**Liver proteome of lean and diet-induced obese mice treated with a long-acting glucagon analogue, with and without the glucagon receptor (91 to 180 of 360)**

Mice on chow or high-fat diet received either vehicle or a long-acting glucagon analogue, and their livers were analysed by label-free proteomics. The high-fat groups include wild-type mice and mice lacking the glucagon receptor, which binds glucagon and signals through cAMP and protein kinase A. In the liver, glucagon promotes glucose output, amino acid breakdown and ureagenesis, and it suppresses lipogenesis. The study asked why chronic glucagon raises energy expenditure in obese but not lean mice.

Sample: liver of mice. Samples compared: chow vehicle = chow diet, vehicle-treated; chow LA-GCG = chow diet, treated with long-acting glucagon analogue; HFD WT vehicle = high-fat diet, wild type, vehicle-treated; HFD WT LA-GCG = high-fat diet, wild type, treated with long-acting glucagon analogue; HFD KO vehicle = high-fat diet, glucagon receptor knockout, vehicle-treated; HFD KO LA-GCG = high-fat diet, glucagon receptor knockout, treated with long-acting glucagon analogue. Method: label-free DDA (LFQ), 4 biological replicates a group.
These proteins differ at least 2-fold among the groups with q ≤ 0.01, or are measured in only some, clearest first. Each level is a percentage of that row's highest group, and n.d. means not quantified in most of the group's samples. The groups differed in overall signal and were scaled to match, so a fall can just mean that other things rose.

gene name	chow vehicle	chow LA-GCG	HFD WT vehicle	HFD WT LA-GCG	HFD KO vehicle	HFD KO LA-GCG
Slc25a22	44	100	42	74	29	31
Hmgcs1	24	9	20	n.d.	94	100
Cyb5r1	n.d.	19	17	100	21	n.d.
Ugt1a1	87	36	96	31	100	93
Cmah	86	26	100	53	100	99
Sult2a8	91	16	100	42	78	93
Gstt3	69	100	39	50	31	31
Orm1	86	100	24	12	20	20
Gamt	58	39	65	23	79	100
Adh4	100	22	51	22	73	69
Pacsin3	51	100	49	75	41	42
Pex11a	33	18	77	55	100	91
Aldh1a7	89	41	78	47	100	100
Ugt3a1	84	22	100	57	94	94
Chil3	n.d.	60	100	65	15	24
Mgll	69	31	91	88	100	97
Cyp2e1	99	28	100	31	85	89
Pctp	73	34	91	51	94	100
Ighm	22	24	54	100	73	51
Grhpr	86	40	98	60	96	100
Hp	69	100	30	77	32	18
Cyp1a2	100	58	76	20	42	39
Slc16a10	39	100	22	55	21	23
Iigp1	81	28	79	33	100	79
Cps1	59	100	35	55	22	24
Hebp1	100	83	41	29	21	23
Fabp5	62	29	33	18	67	100
Pck1	45	100	36	86	18	26
Abcd2	n.d.	n.d.	100	18	47	38
Cyp27a1	100	52	64	30	80	83
Mtfr1l	100	22	53	49	49	60
Cndp2	72	44	78	49	92	100
Hpgd	100	34	66	31	96	81
Mup17	39	n.d.	100	8	69	66
Hnmt	68	35	72	28	87	100
Uox	37	68	35	100	29	33
Pmvk	28	29	95	n.d.	90	100
Cd36	31	26	74	100	67	71
Tm7sf2	100	39	35	21	55	78
Sult1b1	100	36	84	34	82	93
Galk1	59	47	72	47	100	99
Abcg2	67	22	84	49	77	100
Lhpp	57	96	49	100	22	25
Cyp2c23	100	22	72	22	75	73
Arg1	56	100	42	68	32	36
Echdc1	86	53	68	40	91	100
Fam162a	58	100	54	95	52	46
Pgm3	44	42	89	72	100	92
Ppcs	76	49	84	51	100	97
Enpep	56	100	46	94	43	42
Tkfc	66	35	63	46	94	100
Pgrmc1	81	42	85	57	100	91
Cyp2c40	100	38	59	30	46	49
Ethe1	89	100	39	52	35	36
Grpel1	59	100	60	86	52	48
Tango2	66	33	29	17	100	n.d.
Fh	46	100	43	91	33	36
Ugt3a2	78	36	94	64	90	100
Crot	66	38	74	100	88	75
Urad	100	76	51	20	48	66
Slc6a13	71	100	51	77	41	38
Dhcr24	100	71	67	29	77	85
Gba1	100	62	41	24	37	33
Uap1l1	17	34	65	58	100	72
Asns	40	100	20	n.d.	16	n.d.
Hsd3b3/Hsd3b6	100	46	100	37	92	89
Fbp1	49	100	53	90	43	46
Acadsb	55	100	45	68	34	41
Dpys	84	38	80	41	100	93
Psmb9	62	44	67	34	74	100
F11r	53	100	50	77	45	43
Selenbp2	96	50	93	26	91	100
Mup2	95	21	100	63	76	86
Inmt	92	30	65	38	65	100
Hpd	53	100	48	72	39	37
Akr1d1	100	77	62	35	67	80
Prodh	54	100	40	52	34	38
Gstt2	100	46	89	49	97	78
Gas2	26	92	28	100	25	28
Pgp	69	44	69	52	100	98
Gnmt	48	100	32	60	26	24
Gck	91	57	73	33	94	100
Icam1	46	100	41	67	45	27
Scpep1	100	96	38	46	42	38
Nags	60	100	42	77	22	22
Cd5l	25	22	47	100	49	51
Gclc	58	47	88	81	96	100
Hal	63	100	40	55	27	37
Aldh1a1	74	32	75	58	97	100
Sdc1	31	100	27	69	24	n.d.